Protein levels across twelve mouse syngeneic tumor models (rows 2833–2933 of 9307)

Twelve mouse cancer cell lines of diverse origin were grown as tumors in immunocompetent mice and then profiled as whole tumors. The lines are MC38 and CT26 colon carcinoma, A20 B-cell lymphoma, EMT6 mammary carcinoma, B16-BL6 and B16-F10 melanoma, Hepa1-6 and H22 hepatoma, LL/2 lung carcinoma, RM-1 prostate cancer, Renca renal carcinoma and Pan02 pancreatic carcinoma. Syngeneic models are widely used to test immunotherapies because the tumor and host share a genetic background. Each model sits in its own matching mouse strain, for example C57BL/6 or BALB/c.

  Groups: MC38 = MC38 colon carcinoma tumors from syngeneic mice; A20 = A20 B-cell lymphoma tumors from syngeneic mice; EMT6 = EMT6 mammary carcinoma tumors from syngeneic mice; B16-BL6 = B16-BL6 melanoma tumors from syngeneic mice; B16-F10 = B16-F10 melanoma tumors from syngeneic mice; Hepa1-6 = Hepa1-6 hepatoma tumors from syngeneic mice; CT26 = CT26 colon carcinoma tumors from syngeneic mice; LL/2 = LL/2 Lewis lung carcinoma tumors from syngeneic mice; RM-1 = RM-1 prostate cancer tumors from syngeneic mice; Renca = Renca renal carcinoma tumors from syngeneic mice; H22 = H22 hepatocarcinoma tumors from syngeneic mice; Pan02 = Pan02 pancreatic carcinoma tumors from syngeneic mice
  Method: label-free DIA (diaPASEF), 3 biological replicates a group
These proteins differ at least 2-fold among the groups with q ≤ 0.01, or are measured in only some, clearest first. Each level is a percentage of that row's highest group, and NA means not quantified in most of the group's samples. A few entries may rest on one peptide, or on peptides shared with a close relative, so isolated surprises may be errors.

| gene | description | MC38 | A20 | EMT6 | B16-BL6 | B16-F10 | Hepa1-6 | CT26 | LL/2 | RM-1 | Renca | H22 | Pan02 |
| --- | --- | --- | --- | --- | --- | --- | --- | --- | --- | --- | --- | --- | --- |
| Itih3 | Inter-alpha-trypsin inhibitor heavy chain H3 | 9 | 32 | 95 | 80 | 47 | 22 | 27 | 10 | 64 | 41 | 100 | 28 |
| Map2k4 | Dual specificity mitogen-activated protein kinase kinase 4 | 38 | 23 | 43 | 58 | 32 | 73 | 32 | 43 | 100 | 42 | 39 | 64 |
| Uckl1 | Uridine-cytidine kinase-like 1 | 33 | 19 | 51 | 52 | 61 | 59 | 39 | 29 | 46 | 100 | 34 | 63 |
| Unc119 | Protein unc-119 homolog A | 50 | 73 | 43 | 100 | 77 | 29 | 22 | 37 | 26 | 49 | 24 | 39 |
| Pkp2 | Plakophilin-2 | NA | 16 | 88 | 18 | 31 | 100 | NA | 32 | 45 | 63 | 39 | 22 |
| Mex3d | RNA-binding protein MEX3D | 57 | 17 | 100 | 23 | 23 | 76 | 31 | 39 | 51 | 51 | 23 | 58 |
| Dhrs7b | Dehydrogenase/reductase SDR family member 7B | 45 | 35 | 20 | 77 | 100 | 27 | 42 | 35 | 31 | 37 | 45 | 29 |
| Etv6 | Transcription factor ETV6 | 34 | 20 | 54 | 42 | 36 | 89 | 36 | 40 | 100 | 27 | 49 | 56 |
| S1pr1 | Sphingosine 1-phosphate receptor 1 | 27 | 32 | 100 | 18 | 18 | 42 | 26 | 36 | 22 | 11 | 97 | 24 |
| Osgepl1 | tRNA N6-adenosine threonylcarbamoyltransferase, mitochondrial | 28 | 19 | 23 | 56 | 100 | 27 | 30 | 40 | 28 | 24 | 17 | 21 |
| Tbl3 | Transducin beta-like protein 3 | 66 | 100 | 28 | 40 | 58 | 35 | 48 | 75 | 54 | 25 | 29 | 21 |
| Kras | GTPase KRas | 67 | 54 | 39 | 71 | 62 | 45 | 89 | 100 | 20 | 44 | 95 | 52 |
| Nol10 | Nucleolar protein 10 | 62 | 100 | 30 | 30 | 36 | 40 | 47 | 80 | 53 | 23 | 54 | 19 |
| Cadm4 | Cell adhesion molecule 4 | 9 | 10 | 8 | 100 | 28 | 16 | 6 | 12 | 12 | 6 | 14 | 13 |
| Pon2 | Serum paraoxonase/arylesterase 2 | 40 | 17 | 40 | 64 | 73 | 32 | 24 | 34 | 35 | 100 | 24 | 38 |
| Flii | Protein flightless-1 homolog | 98 | 27 | 72 | 89 | 69 | 100 | 78 | 85 | 57 | 74 | 93 | 66 |
| Ppwd1 | Peptidylprolyl isomerase domain and WD repeat-containing protein 1 | 34 | 100 | 27 | 23 | 23 | 31 | 34 | 36 | 37 | 32 | 44 | 26 |
| Aldh4a1 | Delta-1-pyrroline-5-carboxylate dehydrogenase, mitochondrial | 34 | 82 | 49 | 91 | 100 | 25 | 21 | 69 | 52 | 73 | 32 | 88 |
| Utp18 | U3 small nucleolar RNA-associated protein 18 homolog | 57 | 100 | 28 | 38 | 56 | 32 | 46 | 74 | 52 | 22 | 30 | 20 |
| Parp1 | Poly [ADP-ribose] polymerase 1 | 45 | 100 | 25 | 34 | 36 | 50 | 41 | 64 | 24 | 26 | 40 | 27 |
| Rint1 | RAD50-interacting protein 1 | 35 | 39 | 56 | 67 | 100 | 23 | 38 | 45 | 50 | 40 | 21 | 53 |
| Trim27 | Zinc finger protein RFP | 57 | 100 | 24 | 21 | 50 | 47 | 29 | 46 | 58 | 36 | 38 | 29 |
| Mbl2 | Mannose-binding protein C | 9 | 12 | 75 | 33 | 28 | 31 | 29 | 12 | 9 | 15 | 100 | 32 |
| Nhsl3 | NHS-like protein 3 | 25 | 15 | 57 | 75 | 37 | 100 | 27 | 21 | 49 | 55 | 81 | 21 |
| Rad54b | DNA repair and recombination protein RAD54B | 13 | 42 | 15 | 24 | 29 | 22 | 23 | 24 | 22 | 22 | 100 | 10 |
| Scap | Sterol regulatory element-binding protein cleavage-activating protein | 34 | 49 | 25 | 61 | 100 | 20 | 35 | 73 | 27 | 26 | 22 | 32 |
| Fbn2 | Fibrillin-2 | 18 | 13 | 35 | 15 | 28 | 12 | 8 | 17 | 12 | 21 | 16 | 100 |
| Slc22a4 | Solute carrier family 22 member 4 | 2 | NA | 36 | NA | NA | NA | 100 | 76 | 11 | 43 | 92 | NA |
| Pnpo | Pyridoxine-5'-phosphate oxidase | 54 | 97 | 47 | 32 | 46 | 100 | 23 | 20 | 50 | 91 | 74 | 58 |
| Rbm26 | RNA-binding protein 26 | 27 | 100 | 27 | 27 | 29 | 39 | 30 | 29 | 39 | 20 | 38 | 28 |
| FAM120A | Constitutive coactivator of PPAR-gamma-like protein 1 | 31 | 34 | 75 | 85 | 89 | 80 | 85 | 65 | 67 | 100 | 33 | 72 |
| Mri1 | Methylthioribose-1-phosphate isomerase | 41 | 21 | 22 | 35 | 27 | 100 | 29 | 33 | 39 | 43 | 24 | 44 |
| Nans | N-acetylneuraminate-9-phosphate synthase | 39 | 33 | 33 | 29 | 24 | 100 | 35 | 52 | 40 | 39 | 90 | 51 |
| Lztfl1 | Leucine zipper transcription factor-like protein 1 | 73 | 28 | 45 | 28 | 21 | 40 | 60 | 100 | 42 | 52 | 31 | 61 |
| Ap3s1 | AP-3 complex subunit sigma-1 | 48 | 23 | 56 | 37 | 36 | 39 | 40 | 54 | 37 | 100 | 41 | 62 |
| Rbpms2 | RNA-binding protein with multiple splicing 2 | 30 | NA | 32 | 7 | 21 | 14 | 19 | 30 | 100 | 4 | 35 | 11 |
| Alg13 | UDP-N-acetylglucosamine transferase subunit ALG13 | 45 | 30 | 57 | 76 | 100 | 16 | 69 | 78 | 40 | 44 | 38 | 38 |
| Rai1 | Retinoic acid-induced protein 1 | 24 | 26 | 33 | 36 | 66 | 85 | 35 | 40 | 100 | 21 | 52 | 38 |
| Urah | 5-hydroxyisourate hydrolase | NA | NA | 4 | 6 | NA | 100 | NA | NA | NA | 12 | NA | 3 |
| Antkmt | Adenine nucleotide translocase lysine N-methyltransferase | 24 | 22 | 23 | 70 | 100 | 38 | 47 | 22 | 36 | 32 | 16 | 29 |
| D17h6s53e | Uncharacterized protein C6orf47 homolog | 50 | 17 | 40 | 57 | 100 | 25 | 35 | 53 | 69 | 64 | 34 | 40 |
| Nme3 | Nucleoside diphosphate kinase 3 | 30 | 46 | 33 | 29 | 96 | 73 | 19 | 24 | 32 | 22 | 100 | 45 |
| Rassf1 | Ras association domain-containing protein 1 | 95 | 43 | 89 | 40 | 33 | 41 | 100 | 69 | 53 | 24 | 60 | 55 |
| Impdh1 | Inosine-5'-monophosphate dehydrogenase 1 | 43 | 21 | 55 | 29 | 22 | 86 | 41 | 37 | 35 | 24 | 100 | 29 |
| Ppp3ca | Protein phosphatase 3 catalytic subunit alpha | 85 | 36 | 63 | 38 | 27 | 62 | 100 | 80 | 73 | 48 | 43 | 85 |
| Abca1 | Phospholipid-transporting ATPase ABCA1 | 71 | 39 | 47 | 23 | 26 | 46 | 49 | 55 | 15 | 31 | 35 | 100 |
| Pcbd2 | Pterin-4-alpha-carbinolamine dehydratase 2 | 18 | 30 | 40 | 29 | 29 | 41 | 100 | 48 | 37 | 64 | 43 | 46 |
| Cers1 | Ceramide synthase 1 | 9 | NA | NA | 100 | 79 | NA | NA | 6 | NA | NA | NA | NA |
| Smarcc1 | SWI/SNF complex subunit SMARCC1 | 33 | 100 | 38 | 54 | 54 | 40 | 31 | 52 | 70 | 24 | 48 | 34 |
| Chd2 | Chromodomain-helicase-DNA-binding protein 2 | 77 | 85 | 62 | 19 | 67 | 74 | 78 | 86 | 100 | 50 | 44 | 65 |
| Hsd17b8 | (3R)-3-hydroxyacyl-CoA dehydrogenase | 43 | 44 | 28 | 40 | 62 | 33 | 52 | 27 | 33 | 100 | 19 | 51 |
| Gla | Alpha-galactosidase A | 100 | 21 | 37 | 23 | 33 | 36 | 26 | 23 | 26 | 39 | 53 | 35 |
| Fanca | Fanconi anemia group A protein homolog | 73 | 100 | 21 | 47 | 84 | 28 | 42 | 84 | 26 | 46 | 95 | 25 |
| Adcy7 | Adenylate cyclase type 7 | 52 | 32 | 84 | 21 | 46 | 18 | 59 | 90 | 49 | 34 | 35 | 100 |
| Sft2d3 | Vesicle transport protein SFT2C | 30 | 42 | 21 | 51 | 100 | 20 | 50 | 16 | 29 | 58 | 15 | 46 |
| Ppic | Peptidyl-prolyl cis-trans isomerase C | 31 | 14 | 35 | 67 | 100 | 28 | 81 | 55 | 58 | 19 | 50 | 66 |
| Casd1 | N-acetylneuraminate (7)9-O-acetyltransferase | 19 | 34 | 37 | 86 | 100 | 18 | 19 | 42 | 18 | 44 | 17 | 17 |
| Mid1ip1 | Mid1-interacting protein 1 | 59 | 18 | 18 | 57 | 38 | 53 | 39 | 21 | 26 | 100 | 11 | 28 |
| Mtmr6 | Phosphatidylinositol-3,5-bisphosphate 3-phosphatase MTMR6 | 62 | 45 | 77 | 28 | 27 | 87 | 84 | 63 | 56 | 65 | 72 | 100 |
| Ptpn3 | Tyrosine-protein phosphatase non-receptor type 3 | 15 | NA | 24 | 39 | 29 | 100 | 23 | NA | 45 | 79 | 72 | 19 |
| Pag1 | Phosphoprotein associated with glycosphingolipid-enriched microdomains 1 | 28 | 100 | 59 | 15 | 12 | 16 | 30 | 22 | 30 | 27 | 34 | 35 |
| Fen1 | Flap endonuclease 1 | 37 | 100 | 39 | 26 | 21 | 53 | 41 | 58 | 43 | 45 | 38 | 30 |
| Tmem223 | Transmembrane protein 223 | NA | NA | 36 | 17 | 100 | NA | 18 | 5 | 12 | NA | 11 | 8 |
| Zhx2 | Zinc fingers and homeoboxes protein 2 | 31 | 66 | 42 | 74 | 59 | 83 | 46 | 32 | 38 | 64 | 20 | 100 |
| Prkacb | cAMP-dependent protein kinase catalytic subunit beta | 68 | 69 | 49 | 71 | 54 | 51 | 100 | 89 | 89 | 86 | 21 | 84 |
| Tmub1 | Transmembrane and ubiquitin-like domain-containing protein 1 | 56 | 93 | 46 | 68 | 100 | 33 | 59 | 70 | 33 | 20 | 24 | 43 |
| Thtpa | Thiamine-triphosphatase | 32 | 45 | 28 | 19 | 13 | 32 | 43 | 27 | 37 | 28 | 32 | 100 |
| Ilrun | Protein ILRUN | 25 | 16 | 37 | 34 | 20 | 83 | 35 | 34 | 100 | 45 | 81 | 19 |
| Rab10 | Ras-related protein Rab-10 | 38 | 35 | 43 | 34 | 55 | 22 | 35 | 69 | 36 | 44 | 100 | 47 |
| Dcaf13 | DDB1- and CUL4-associated factor 13 | 60 | 100 | 28 | 31 | 42 | 32 | 41 | 65 | 45 | 21 | 31 | 20 |
| Hnrnpd | Heterogeneous nuclear ribonucleoprotein D0 | 93 | 100 | 74 | 24 | 42 | 57 | 95 | 81 | 88 | 60 | 61 | 70 |
| Glud1 | Glutamate dehydrogenase 1, mitochondrial | 45 | 30 | 48 | 22 | 23 | 49 | 100 | 52 | 40 | 61 | 40 | 45 |
| Nip7 | 60S ribosome subunit biogenesis protein NIP7 homolog | 36 | 100 | 39 | 39 | 49 | 46 | 55 | 53 | 53 | 28 | 41 | 19 |
| Psip1 | PC4 and SFRS1-interacting protein | 33 | 100 | 24 | 23 | 20 | 36 | 44 | 39 | 38 | 39 | 69 | 28 |
| Cd99 | CD99 antigen | 51 | 20 | 28 | 13 | 14 | 23 | 100 | 14 | 33 | 32 | 37 | 54 |
| Tmem123 | Porimin | 93 | 52 | 34 | 69 | 100 | 12 | 28 | 39 | 43 | 43 | 18 | 42 |
| Tmem230 | Transmembrane protein 230 | 43 | 34 | 38 | 50 | 70 | 13 | 90 | 54 | 100 | 53 | 35 | 43 |
| Slc25a42 | Mitochondrial coenzyme A transporter SLC25A42 | 27 | 100 | 36 | 21 | 28 | 12 | 88 | 50 | 12 | 77 | 68 | 37 |
| Itih1 | Inter-alpha-trypsin inhibitor heavy chain H1 | 15 | 27 | 63 | 53 | 41 | 30 | 17 | 9 | 35 | 27 | 100 | 31 |
| Map7d1 | MAP7 domain-containing protein 1 | 39 | 22 | 83 | 33 | 28 | 84 | 33 | 33 | 100 | 36 | 78 | 34 |
| Hyal1 | Hyaluronidase-1 | NA | NA | 24 | 37 | 100 | 38 | 4 | NA | 5 | 8 | 9 | 10 |
| Lcp2 | Lymphocyte cytosolic protein 2 | 99 | 53 | 67 | 18 | 18 | 66 | 58 | 84 | 45 | 58 | 82 | 100 |
| Crabp1 | Cellular retinoic acid-binding protein 1 | 5 | 4 | 41 | NA | NA | NA | 6 | 100 | NA | 12 | 12 | 10 |
| Nudt15 | Nucleotide triphosphate diphosphatase NUDT15 | 12 | 100 | 10 | 11 | NA | 21 | 10 | 12 | 12 | 6 | 31 | 14 |
| Rgs19 | Regulator of G-protein signaling 19 | 45 | 100 | 92 | 18 | 35 | 19 | 68 | 52 | 31 | 34 | 52 | 53 |
| Pten | Phosphatidylinositol 3,4,5-trisphosphate 3-phosphatase and dual-specificity protein phosphatase PTEN | 32 | 37 | 22 | 33 | 24 | 48 | 38 | 36 | 32 | 65 | 30 | 100 |
| Zdhhc2 | Palmitoyltransferase ZDHHC2 | 39 | 23 | NA | 100 | 27 | 9 | NA | 31 | NA | 25 | 19 | 16 |
| Hpca | Neuron-specific calcium-binding protein hippocalcin | 43 | 19 | 44 | 34 | 36 | 30 | 51 | 46 | 45 | 51 | 55 | 100 |
| Vma22 | Vacuolar ATPase assembly protein VMA22 | 59 | 80 | 28 | 67 | 100 | 26 | 41 | 47 | 37 | 58 | 39 | 32 |
| Q91V76 | Ester hydrolase C11orf54 homolog | 68 | 18 | 31 | 100 | 59 | 81 | 40 | 66 | 43 | 86 | 51 | 99 |
| Tamm41 | Phosphatidate cytidylyltransferase, mitochondrial | 46 | 49 | 24 | 100 | 97 | 46 | 58 | 48 | 35 | 28 | 43 | 29 |
| Adprs | ADP-ribosylhydrolase ARH3 | 40 | 75 | 34 | 28 | 20 | 100 | 50 | 48 | 34 | 43 | 52 | 55 |
| Lancl2 | LanC-like protein 2 | 43 | 33 | 44 | 100 | 65 | 40 | 72 | 56 | 28 | 36 | 48 | 54 |
| Scyl2 | SCY1-like protein 2 | 52 | 26 | 41 | 37 | 25 | 100 | 39 | 38 | 37 | 50 | 54 | 41 |
| Cd5l | CD5 antigen-like | 7 | 14 | 75 | 20 | 17 | 29 | 18 | 17 | 15 | 19 | 100 | 29 |
| Dync2i1 | Cytoplasmic dynein 2 intermediate chain 1 | 93 | 24 | 100 | 51 | 55 | 39 | 79 | 73 | 67 | 51 | 94 | 89 |
| Nolc1 | Nucleolar and coiled-body phosphoprotein 1 | 32 | 72 | 40 | 100 | 85 | 35 | 40 | 30 | 85 | 44 | 94 | 14 |
| Cdk5rap2 | CDK5 regulatory subunit-associated protein 2 | 58 | 42 | 40 | 92 | 100 | 32 | 54 | 60 | 52 | 34 | 19 | 37 |
| Atp2b1 | Plasma membrane calcium-transporting ATPase 1 | 89 | 20 | 26 | 47 | 33 | 20 | 100 | 31 | 35 | 20 | 33 | 53 |
| Fam177a1 | Protein FAM177A1 | 48 | 23 | 32 | 40 | 58 | 35 | 59 | 100 | 53 | 49 | 24 | 61 |
| Snx14 | Sorting nexin-14 | 30 | 26 | 77 | 83 | 100 | 28 | 42 | 48 | 37 | 38 | 24 | 85 |